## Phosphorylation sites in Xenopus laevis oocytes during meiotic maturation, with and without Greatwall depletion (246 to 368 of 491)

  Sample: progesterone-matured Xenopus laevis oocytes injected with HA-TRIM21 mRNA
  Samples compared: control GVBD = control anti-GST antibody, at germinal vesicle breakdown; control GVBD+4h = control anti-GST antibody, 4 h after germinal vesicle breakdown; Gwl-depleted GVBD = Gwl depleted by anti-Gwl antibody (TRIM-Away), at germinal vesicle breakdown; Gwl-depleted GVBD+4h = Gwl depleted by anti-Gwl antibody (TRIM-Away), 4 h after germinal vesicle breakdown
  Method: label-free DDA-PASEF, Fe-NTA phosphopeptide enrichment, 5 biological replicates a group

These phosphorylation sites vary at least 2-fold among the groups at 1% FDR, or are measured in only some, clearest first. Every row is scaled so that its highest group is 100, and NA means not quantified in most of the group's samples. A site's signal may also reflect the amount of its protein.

  non-specific serine/threonine protein kinase (LOC108695735 S1473) [A0A8J1L7T9]; control GVBD = 42, control GVBD+4h = 8, Gwl-depleted GVBD = 100, Gwl-depleted GVBD+4h = 90
  LOC397911 protein (LOC397911 S23) [Q5XH74]; control GVBD = 9, control GVBD+4h = 100, Gwl-depleted GVBD = 17, Gwl-depleted GVBD+4h = 48
  Exosome component 10 L homeolog isoform X1 (exosc10.L S794) [A0A8J0T9A3]; control GVBD = 96, control GVBD+4h = 100, Gwl-depleted GVBD = 10, Gwl-depleted GVBD+4h = 9
  Eukaryotic translation initiation factor 5B (eif5b.L S451) [A0A8J0UG02]; control GVBD = 23, control GVBD+4h = 100, Gwl-depleted GVBD = 4, Gwl-depleted GVBD+4h = 4
  SMC hinge domain-containing protein (smchd1.L S1925) [A0A974HG64]; control GVBD = 82, control GVBD+4h = 100, Gwl-depleted GVBD = 8, Gwl-depleted GVBD+4h = 10
  Coatomer subunit delta (arcn1.S S256) [Q7T0U9]; control GVBD = 9, control GVBD+4h = 100, Gwl-depleted GVBD = 11, Gwl-depleted GVBD+4h = 4
  Protein FAM76B (fam76b T213) [Q6DEE7]; control GVBD = 7, control GVBD+4h = 56, Gwl-depleted GVBD = 16, Gwl-depleted GVBD+4h = 100
  Pcm-1 protein (pcm-1 T421) [B7ZSB2]; control GVBD = 29, control GVBD+4h = 100, Gwl-depleted GVBD = 7, Gwl-depleted GVBD+4h = 5
  Microtubule-associated tumor suppressor 1 (XELAEV_18005325mg S1315) [A0A974I347]; control GVBD = 54, control GVBD+4h = 7, Gwl-depleted GVBD = 100, Gwl-depleted GVBD+4h = 21
  Insulin-like growth factor 2 mRNA-binding protein 3-A (igf2bp3-a T160) [O73932]; control GVBD = 7, control GVBD+4h = 14, Gwl-depleted GVBD = 22, Gwl-depleted GVBD+4h = 100
  Pcm-1 protein (pcm-1 S1599) [B7ZSB2]; control GVBD = 100, control GVBD+4h = 51, Gwl-depleted GVBD = 8, Gwl-depleted GVBD+4h = 5
  Lamin B1 (O93398 S23); control GVBD = 10, control GVBD+4h = 100, Gwl-depleted GVBD = 18, Gwl-depleted GVBD+4h = 53
  RAB6A, member RAS oncogene family S homeolog (rab6a.S S2) [Q7ZWW1]; control GVBD = 52, control GVBD+4h = 100, Gwl-depleted GVBD = 7, Gwl-depleted GVBD+4h = 16
  Charged multivesicular body protein 2b (XELAEV_18014244mg S200) [A0A974HUT7]; control GVBD = 100, control GVBD+4h = 92, Gwl-depleted GVBD = 15, Gwl-depleted GVBD+4h = 8
  Rap-GAP domain-containing protein (tsc2.L S1052) [A0A974C0J8]; control GVBD = 99, control GVBD+4h = 100, Gwl-depleted GVBD = 12, Gwl-depleted GVBD+4h = 5
  Hyaluronan-mediated motility receptor C-terminal domain-containing protein (XELAEV_18016974mg S64) [A0A974HS69]; control GVBD = 10, control GVBD+4h = 100, Gwl-depleted GVBD = 15, Gwl-depleted GVBD+4h = 77
  FH2 domain-containing protein (XELAEV_18016561mg T601) [A0A974DMS6]; control GVBD = 53, control GVBD+4h = 9, Gwl-depleted GVBD = 100, Gwl-depleted GVBD+4h = 55
  Ubinuclein-2 isoform X1 (ubn2.L S946) [A0A1L8GNE9]; control GVBD = 100, control GVBD+4h = 98, Gwl-depleted GVBD = 5, Gwl-depleted GVBD+4h = 10
  La-related protein 7 (larp7.L S301) [A0A1L8HUU4]; control GVBD = 74, control GVBD+4h = 100, Gwl-depleted GVBD = NA, Gwl-depleted GVBD+4h = 7
  PCI domain-containing protein (XELAEV_18043768mg S464) [A0A974BXI8]; control GVBD = 30, control GVBD+4h = 100, Gwl-depleted GVBD = 7, Gwl-depleted GVBD+4h = 22
  Echinoderm microtubule-associated protein-like 4 isoform X5 (eml4.L S192) [A0A8J0V683]; control GVBD = 7, control GVBD+4h = 12, Gwl-depleted GVBD = 37, Gwl-depleted GVBD+4h = 100
  Anaphase-promoting complex subunit 1 isoform X2 (anapc1.S S244) [A0A8J0VEN0]; control GVBD = 91, control GVBD+4h = 100, Gwl-depleted GVBD = NA, Gwl-depleted GVBD+4h = 11
  protein-serine/threonine phosphatase (ssh1.L S235) [A0A1L8HZX2]; control GVBD = 60, control GVBD+4h = 6, Gwl-depleted GVBD = 100, Gwl-depleted GVBD+4h = 29
  Cerebellar degeneration-related protein 2 (cdr2.S T311) [A0A1L8EQK7]; control GVBD = 9, control GVBD+4h = 5, Gwl-depleted GVBD = 100, Gwl-depleted GVBD+4h = 68
  LIM and calponin homology domains-containing protein 1 (limch1 T302) [Q3KQW7]; control GVBD = 8, control GVBD+4h = 14, Gwl-depleted GVBD = 81, Gwl-depleted GVBD+4h = 100
  MPN domain-containing protein (stambpl1.L T234) [A0A974HB18]; control GVBD = 100, control GVBD+4h = 82, Gwl-depleted GVBD = 7, Gwl-depleted GVBD+4h = 10
  Treslin N-terminal domain-containing protein (XELAEV_18018359mg S912) [A0A974DE32]; control GVBD = 100, control GVBD+4h = 98, Gwl-depleted GVBD = 5, Gwl-depleted GVBD+4h = NA
  Transforming acidic coiled-coil-containing protein 3 isoform X1 (tacc3.S S353) [A0A1L8HKM5]; control GVBD = 19, control GVBD+4h = 100, Gwl-depleted GVBD = 8, Gwl-depleted GVBD+4h = 6
  Non-specific serine/threonine protein kinase (XELAEV_18028687mg S678) [A0A974CS28]; control GVBD = 100, control GVBD+4h = 83, Gwl-depleted GVBD = 17, Gwl-depleted GVBD+4h = 9
  Zc3hdc7-prov protein (zc3h7a.L S150) [Q6DDZ7]; control GVBD = 98, control GVBD+4h = 100, Gwl-depleted GVBD = 5, Gwl-depleted GVBD+4h = 6
  BAT2 N-terminal domain-containing protein (XELAEV_18025442mg T2562) [A0A974HLV1]; control GVBD = 100, control GVBD+4h = 47, Gwl-depleted GVBD = 8, Gwl-depleted GVBD+4h = 9
  40S ribosomal protein S6 (rps6.S S240) [A0A974DTQ5]; control GVBD = 20, control GVBD+4h = 10, Gwl-depleted GVBD = 100, Gwl-depleted GVBD+4h = 39
  SLAIN motif-containing protein-like (XELAEV_18042286mg S553) [A0A974H5Y2]; control GVBD = 14, control GVBD+4h = 7, Gwl-depleted GVBD = 100, Gwl-depleted GVBD+4h = 93
  Poly(A) polymerase (papola.L T541) [A0A8J0TH80]; control GVBD = 7, control GVBD+4h = 6, Gwl-depleted GVBD = 100, Gwl-depleted GVBD+4h = 57
  non-specific serine/threonine protein kinase (araf.S S13) [Q6INV2]; control GVBD = 100, control GVBD+4h = 97, Gwl-depleted GVBD = 11, Gwl-depleted GVBD+4h = 9
  E1 ubiquitin-activating enzyme (uba1a S28) [Q801S7]; control GVBD = 100, control GVBD+4h = 91, Gwl-depleted GVBD = 21, Gwl-depleted GVBD+4h = 13
  Groucho/TLE N-terminal Q-rich domain-containing protein (XELAEV_18006642mg S217) [A0A974I4B8]; control GVBD = 100, control GVBD+4h = 82, Gwl-depleted GVBD = 8, Gwl-depleted GVBD+4h = 6
  CSD domain-containing protein (XELAEV_18023502mg S45) [A0A974HPQ8]; control GVBD = 28, control GVBD+4h = 100, Gwl-depleted GVBD = 4, Gwl-depleted GVBD+4h = 4
  Adenylyl cyclase-associated protein (cap1.L S243) [A0A974DN04]; control GVBD = 28, control GVBD+4h = 100, Gwl-depleted GVBD = 7, Gwl-depleted GVBD+4h = 7
  Transcription factor 20 isoform X2 (tcf20.L S73) [A0A8J1MYN1]; control GVBD = 80, control GVBD+4h = 100, Gwl-depleted GVBD = 11, Gwl-depleted GVBD+4h = 27
  PCI domain-containing protein (XELAEV_18043768mg S470) [A0A974BXI8]; control GVBD = 41, control GVBD+4h = 100, Gwl-depleted GVBD = 17, Gwl-depleted GVBD+4h = 17
  Condensin-2 complex subunit D3-L (ncapd3.L S1372) [Q6GN08]; control GVBD = 100, control GVBD+4h = 92, Gwl-depleted GVBD = 17, Gwl-depleted GVBD+4h = 10
  Eukaryotic translation initiation factor 5B (eif5b.L S452) [A0A8J0UG02]; control GVBD = 30, control GVBD+4h = 100, Gwl-depleted GVBD = 4, Gwl-depleted GVBD+4h = 4
  Nucleoporin 214 L homeolog (nup214.L T1010) [Q9PVZ2]; control GVBD = 100, control GVBD+4h = 68, Gwl-depleted GVBD = 51, Gwl-depleted GVBD+4h = 12
  Nucleoporin NUP53 (nup35.S S138) [A0A1L8EPF0]; control GVBD = 59, control GVBD+4h = 100, Gwl-depleted GVBD = 13, Gwl-depleted GVBD+4h = 13
  SCL-interrupting locus protein (XELAEV_18023142mg S539) [A0A974D4J9]; control GVBD = 9, control GVBD+4h = 100, Gwl-depleted GVBD = 12, Gwl-depleted GVBD+4h = 99
  LOC494706 protein (XB5727280.S T233) [Q4V7J3]; control GVBD = 6, control GVBD+4h = 18, Gwl-depleted GVBD = 36, Gwl-depleted GVBD+4h = 100
  Y-box-binding protein 2-B (ybx2-b Y178) [P45441]; control GVBD = 21, control GVBD+4h = 7, Gwl-depleted GVBD = 36, Gwl-depleted GVBD+4h = 100
  Nuclear cap-binding protein subunit 1-A (ncbp1-a S22) [Q6GQ80]; control GVBD = 100, control GVBD+4h = 69, Gwl-depleted GVBD = 40, Gwl-depleted GVBD+4h = 5
  Dynactin subunit 6 (dctn6.L S15) [Q6IRC3]; control GVBD = 98, control GVBD+4h = 100, Gwl-depleted GVBD = 25, Gwl-depleted GVBD+4h = 10
  MGC83197 protein (trip4.L S123) [Q6GQZ5]; control GVBD = 92, control GVBD+4h = 100, Gwl-depleted GVBD = 10, Gwl-depleted GVBD+4h = 15
  Charged multivesicular body protein 2b (XELAEV_18014244mg T197) [A0A974HUT7]; control GVBD = 100, control GVBD+4h = 77, Gwl-depleted GVBD = 16, Gwl-depleted GVBD+4h = 10
  Rab-like protein 6 isoform X2 (rabl6.S S387) [A0A1L8F0V6]; control GVBD = 100, control GVBD+4h = 71, Gwl-depleted GVBD = 14, Gwl-depleted GVBD+4h = 12
  Coatomer subunit delta (LOC108696439 S256) [A0A8J0TB09]; control GVBD = 51, control GVBD+4h = 100, Gwl-depleted GVBD = 17, Gwl-depleted GVBD+4h = 7
  Na(+)/H(+) exchange regulatory cofactor NHE-RF (XELAEV_18044026mg S256) [A0A974BY21]; control GVBD = 10, control GVBD+4h = 5, Gwl-depleted GVBD = 20, Gwl-depleted GVBD+4h = 100
  HEAT repeat-containing protein 6 (heatr6.S S181) [A0A8J1MC19]; control GVBD = 93, control GVBD+4h = 100, Gwl-depleted GVBD = 24, Gwl-depleted GVBD+4h = 12
  DNA replication licensing factor mcm5-A (mcm5-a T546) [P55862]; control GVBD = 100, control GVBD+4h = 85, Gwl-depleted GVBD = 10, Gwl-depleted GVBD+4h = 5
  ENAH, actin regulator S homeolog isoform X2 (enah.S S412) [A0A8J0VEJ7]; control GVBD = 64, control GVBD+4h = 100, Gwl-depleted GVBD = 12, Gwl-depleted GVBD+4h = 7
  SLAIN motif-containing protein-like (XELAEV_18042286mg S552) [A0A974H5Y2]; control GVBD = 42, control GVBD+4h = 7, Gwl-depleted GVBD = 100, Gwl-depleted GVBD+4h = 97
  Electron transfer flavoprotein subunit beta (XELAEV_18036318mg S225) [A0A974HDC5]; control GVBD = 81, control GVBD+4h = 100, Gwl-depleted GVBD = 10, Gwl-depleted GVBD+4h = 6
  Histone-lysine N-methyltransferase SETD1B-like isoform X1 (LOC108719565 S18) [A0A8J1L2W3]; control GVBD = 100, control GVBD+4h = 60, Gwl-depleted GVBD = 4, Gwl-depleted GVBD+4h = 4
  ENTH domain-containing protein (XELAEV_18038784mg S363) [A0A974H7R6]; control GVBD = 100, control GVBD+4h = 17, Gwl-depleted GVBD = 27, Gwl-depleted GVBD+4h = 5
  Serine/threonine-protein kinase greatwall (XELAEV_18030757mg S384) [A0A974HF09]; control GVBD = 63, control GVBD+4h = 100, Gwl-depleted GVBD = 13, Gwl-depleted GVBD+4h = 9
  Rho GTPase activating protein 18 L homeolog isoform X2 (arhgap18.L S15) [A0A8J1KKW0]; control GVBD = 5, control GVBD+4h = 7, Gwl-depleted GVBD = 6, Gwl-depleted GVBD+4h = 100
  Ovochymase 1 L homeolog precursor (ovch1.L S198) [Q91674]; control GVBD = 100, control GVBD+4h = 59, Gwl-depleted GVBD = NA, Gwl-depleted GVBD+4h = 5
  DNA annealing helicase and endonuclease ZRANB3 (zranb3.L S628) [A0A974H3R9]; control GVBD = 100, control GVBD+4h = 96, Gwl-depleted GVBD = 7, Gwl-depleted GVBD+4h = 13
  Nuclear distribution protein nudE homolog 1-A (nde1-a S285) [Q66J96]; control GVBD = 100, control GVBD+4h = 84, Gwl-depleted GVBD = 13, Gwl-depleted GVBD+4h = 10
  Protein ITPRID2 isoform X2 (itprid2.L S1165) [A0A8J0TUR4]; control GVBD = 100, control GVBD+4h = 91, Gwl-depleted GVBD = 13, Gwl-depleted GVBD+4h = 18
  Protein MCM10 homolog (mcm10 S530) [Q5EAW4]; control GVBD = 60, control GVBD+4h = 100, Gwl-depleted GVBD = 8, Gwl-depleted GVBD+4h = 19
  Nipped-B protein (SCC2-2 S312) [Q1XG43]; control GVBD = 8, control GVBD+4h = 11, Gwl-depleted GVBD = 100, Gwl-depleted GVBD+4h = 35
  C2H2-type domain-containing protein (XELAEV_18043463mg S827) [A0A974BWQ8]; control GVBD = 84, control GVBD+4h = 100, Gwl-depleted GVBD = 9, Gwl-depleted GVBD+4h = 10
  Vesicle-associated membrane protein-associated protein B/C isoform X2 (vapbl.S S158) [A0A8J1M227]; control GVBD = 71, control GVBD+4h = 100, Gwl-depleted GVBD = 7, Gwl-depleted GVBD+4h = 39
  Rab-like protein 6 isoform X2 (rabl6.S S384) [A0A1L8F0V6]; control GVBD = 100, control GVBD+4h = 73, Gwl-depleted GVBD = 14, Gwl-depleted GVBD+4h = 13
  Rho guanine nucleotide exchange factor 16 (arhgef16.L S580) [A0A974CGE8]; control GVBD = 33, control GVBD+4h = 100, Gwl-depleted GVBD = NA, Gwl-depleted GVBD+4h = 5
  Sperm-associated antigen 5 (spag5.L S660) [A0A974HXJ7]; control GVBD = 100, control GVBD+4h = 84, Gwl-depleted GVBD = 10, Gwl-depleted GVBD+4h = 23
  Ubinuclein-2 (XELAEV_18025533mg T956) [A0A974HLX9]; control GVBD = 13, control GVBD+4h = 15, Gwl-depleted GVBD = 100, Gwl-depleted GVBD+4h = 88
  MAP7 domain-containing protein 3 (XELAEV_18042330mg T274) [A0A974C3Y0]; control GVBD = 90, control GVBD+4h = 100, Gwl-depleted GVBD = 11, Gwl-depleted GVBD+4h = 15
  Afadin isoform X5 (afdn.L S1841) [A0A8J1KLN2]; control GVBD = 76, control GVBD+4h = 100, Gwl-depleted GVBD = 11, Gwl-depleted GVBD+4h = 8
  MGC131302 protein (tpd52.S S74) [Q3B8E0]; control GVBD = 27, control GVBD+4h = 5, Gwl-depleted GVBD = 45, Gwl-depleted GVBD+4h = 100
  Ribosomal protein S6 kinase 2 alpha (rps6ka S380) [P10665]; control GVBD = 100, control GVBD+4h = 63, Gwl-depleted GVBD = 18, Gwl-depleted GVBD+4h = 7
  Nuclear pore complex protein Nup88 (XELAEV_18015436mg S599) [A0A974DIK4]; control GVBD = 31, control GVBD+4h = 100, Gwl-depleted GVBD = 13, Gwl-depleted GVBD+4h = 7
  Protein NPAT (npat S1035) [A2RRX6]; control GVBD = 100, control GVBD+4h = 69, Gwl-depleted GVBD = 8, Gwl-depleted GVBD+4h = 8
  Mesoderm induction early response protein 1 (mier1.S S10) [A0A8J0V6N7]; control GVBD = 74, control GVBD+4h = 7, Gwl-depleted GVBD = 100, Gwl-depleted GVBD+4h = 73
  Dynein light intermediate chain (dync1li2.L T434) [Q0P3S2]; control GVBD = 100, control GVBD+4h = 86, Gwl-depleted GVBD = 19, Gwl-depleted GVBD+4h = 16
  AKT1 substrate 1 (XELAEV_18036067mg T229) [A0A974CGS5]; control GVBD = 6, control GVBD+4h = 16, Gwl-depleted GVBD = 100, Gwl-depleted GVBD+4h = 72
  Protein LYRIC isoform X2 (mtdh.L S548) [A0A8J0VPF3]; control GVBD = 7, control GVBD+4h = 31, Gwl-depleted GVBD = 48, Gwl-depleted GVBD+4h = 100
  Denticleless protein homolog A (dtl.S S644) [A0A1L8G1C0]; control GVBD = 11, control GVBD+4h = 100, Gwl-depleted GVBD = 12, Gwl-depleted GVBD+4h = 81
  Maternal DNA replication licensing factor mcm3 (mmcm3 S680) [P49739]; control GVBD = 100, control GVBD+4h = 23, Gwl-depleted GVBD = 7, Gwl-depleted GVBD+4h = 6
  Tudor domain-containing protein (XELAEV_18028151mg S1900) [A0A974HKP0]; control GVBD = 100, control GVBD+4h = 86, Gwl-depleted GVBD = 13, Gwl-depleted GVBD+4h = 7
  MGC80554 protein (sec14l1.L T200) [Q6GPB3]; control GVBD = 15, control GVBD+4h = 13, Gwl-depleted GVBD = 100, Gwl-depleted GVBD+4h = 90
  Calpastatin (cast.S S899) [A0A8J0UAV0]; control GVBD = 54, control GVBD+4h = 100, Gwl-depleted GVBD = 8, Gwl-depleted GVBD+4h = 6
  PCI domain-containing protein (XELAEV_18043768mg T485) [A0A974BXI8]; control GVBD = 100, control GVBD+4h = 36, Gwl-depleted GVBD = 7, Gwl-depleted GVBD+4h = 9
  Oxidation resistance protein 1 (oxr1.L S496) [A0A8J1KY04]; control GVBD = 100, control GVBD+4h = 72, Gwl-depleted GVBD = 6, Gwl-depleted GVBD+4h = NA
  Nucleoporin NUP53 (nup35.S S63) [A0A1L8EPF0]; control GVBD = 10, control GVBD+4h = 9, Gwl-depleted GVBD = 67, Gwl-depleted GVBD+4h = 100
  CAP-Gly domain-containing linker protein 1 isoform X6 (clip1.L S190) [A0A8J1L1Z5]; control GVBD = 100, control GVBD+4h = 10, Gwl-depleted GVBD = NA, Gwl-depleted GVBD+4h = 7
  RING-type E3 ubiquitin transferase (XELAEV_18046308mg S58) [A0A974BT33]; control GVBD = 63, control GVBD+4h = 100, Gwl-depleted GVBD = 13, Gwl-depleted GVBD+4h = 11
  Keratin, type II cytoskeletal 8 (krt8.1.L S19) [A0A974DRN8]; control GVBD = 51, control GVBD+4h = 100, Gwl-depleted GVBD = 15, Gwl-depleted GVBD+4h = 7
  Ubinuclein-2 isoform X1 (ubn2.L S953) [A0A1L8GNE9]; control GVBD = 100, control GVBD+4h = 15, Gwl-depleted GVBD = 7, Gwl-depleted GVBD+4h = 9
  Hamartin isoform X5 (tsc1.S S1088) [A0A1L8F1A4]; control GVBD = 58, control GVBD+4h = 100, Gwl-depleted GVBD = 33, Gwl-depleted GVBD+4h = 7
  Calpastatin (cast.S S897) [A0A8J0UAV0]; control GVBD = 40, control GVBD+4h = 100, Gwl-depleted GVBD = 9, Gwl-depleted GVBD+4h = 8
  Hypermethylated in cancer 2 protein (hic2.L S507) [A0A974E3I9]; control GVBD = 22, control GVBD+4h = 100, Gwl-depleted GVBD = 7, Gwl-depleted GVBD+4h = NA
  Afadin isoform X4 (afdn.S S1876) [A0A8J1KUH2]; control GVBD = 100, control GVBD+4h = 55, Gwl-depleted GVBD = 11, Gwl-depleted GVBD+4h = 12
  non-specific serine/threonine protein kinase (LOC108695735 S2236) [A0A8J1L7T9]; control GVBD = 100, control GVBD+4h = 9, Gwl-depleted GVBD = 11, Gwl-depleted GVBD+4h = 6
  non-specific serine/threonine protein kinase (LOC108695735 S123) [A0A8J1L7T9]; control GVBD = 91, control GVBD+4h = 18, Gwl-depleted GVBD = 100, Gwl-depleted GVBD+4h = 69
  Connector enhancer of kinase suppressor of ras 2 (XELAEV_18011849mg T278) [A0A974DLM8]; control GVBD = 42, control GVBD+4h = 9, Gwl-depleted GVBD = 100, Gwl-depleted GVBD+4h = 66
  Charged multivesicular body protein 2b (XELAEV_18014244mg S196) [A0A974HUT7]; control GVBD = 100, control GVBD+4h = 52, Gwl-depleted GVBD = 11, Gwl-depleted GVBD+4h = 8
  Serine/threonine-protein kinase greatwall (XELAEV_18030757mg T380) [A0A974HF09]; control GVBD = 100, control GVBD+4h = 81, Gwl-depleted GVBD = 11, Gwl-depleted GVBD+4h = 8
  LIM and SH3 domain protein 1 (lasp1.L T104) [Q7ZXN2]; control GVBD = 20, control GVBD+4h = 8, Gwl-depleted GVBD = 78, Gwl-depleted GVBD+4h = 100
  Uncharacterized protein LOC108698339 (LOC108698339 S857) [A0A8J0TAF8]; control GVBD = 12, control GVBD+4h = 7, Gwl-depleted GVBD = 100, Gwl-depleted GVBD+4h = 55
  tRNA wybutosine-synthesizing protein 4 (lcmt2.L S355) [A0A8J1MPJ7]; control GVBD = NA, control GVBD+4h = 7, Gwl-depleted GVBD = 48, Gwl-depleted GVBD+4h = 100
  S1 RNA-binding domain-containing protein 1 isoform X2 (srbd1.L S148) [A0A1L8G6C0]; control GVBD = 7, control GVBD+4h = 27, Gwl-depleted GVBD = 9, Gwl-depleted GVBD+4h = 100
  Srp40 C-terminal domain-containing protein (XELAEV_18034881mg T884) [A0A974CEV0]; control GVBD = 51, control GVBD+4h = 100, Gwl-depleted GVBD = 12, Gwl-depleted GVBD+4h = 29
  Microtubule-associated tumor suppressor 1 (XELAEV_18005325mg S495) [A0A974I347]; control GVBD = 100, control GVBD+4h = 46, Gwl-depleted GVBD = 9, Gwl-depleted GVBD+4h = NA
  Mini-chromosome maintenance complex-binding protein (mcmbp.L S168) [A0A8J0SZ10]; control GVBD = 20, control GVBD+4h = 100, Gwl-depleted GVBD = 13, Gwl-depleted GVBD+4h = 8
  Serine/threonine-protein kinase mos (mos S3) [P12965]; control GVBD = 47, control GVBD+4h = 100, Gwl-depleted GVBD = 10, Gwl-depleted GVBD+4h = 14
  Spectrin beta chain (sptbn1.L S2108) [A0A974CT89]; control GVBD = 37, control GVBD+4h = 100, Gwl-depleted GVBD = 12, Gwl-depleted GVBD+4h = 12
  C2H2-type domain-containing protein (XELAEV_18032666mg T288) [A0A974CHY8]; control GVBD = 100, control GVBD+4h = 100, Gwl-depleted GVBD = 73, Gwl-depleted GVBD+4h = 8
  Protein PRRC2A isoform X1 (prrc2a.S S163) [A0A8J0TR46]; control GVBD = 100, control GVBD+4h = 39, Gwl-depleted GVBD = 11, Gwl-depleted GVBD+4h = 8
  MGC86492 protein isoform X1 (XB5768883.L T603) [A0A8J0TXM7]; control GVBD = 31, control GVBD+4h = 100, Gwl-depleted GVBD = 8, Gwl-depleted GVBD+4h = 10
  E3 ubiquitin/ISG15 ligase TRIM25 (trim25.S S420) [A0A974BUB0]; control GVBD = 78, control GVBD+4h = 100, Gwl-depleted GVBD = 11, Gwl-depleted GVBD+4h = 12
  Uncharacterized protein LOC100037140 isoform X3 (lmo7.S S191) [A0A8J1MB80]; control GVBD = 100, control GVBD+4h = 9, Gwl-depleted GVBD = 63, Gwl-depleted GVBD+4h = 42
  Nucleoprotein TPR (Tpr T2084) [A0A345D1N6]; control GVBD = 40, control GVBD+4h = 100, Gwl-depleted GVBD = 10, Gwl-depleted GVBD+4h = 10
  Glutamate decarboxylase 1 (gad1.2.L S15) [A0A974CPF6]; control GVBD = 8, control GVBD+4h = 62, Gwl-depleted GVBD = 13, Gwl-depleted GVBD+4h = 100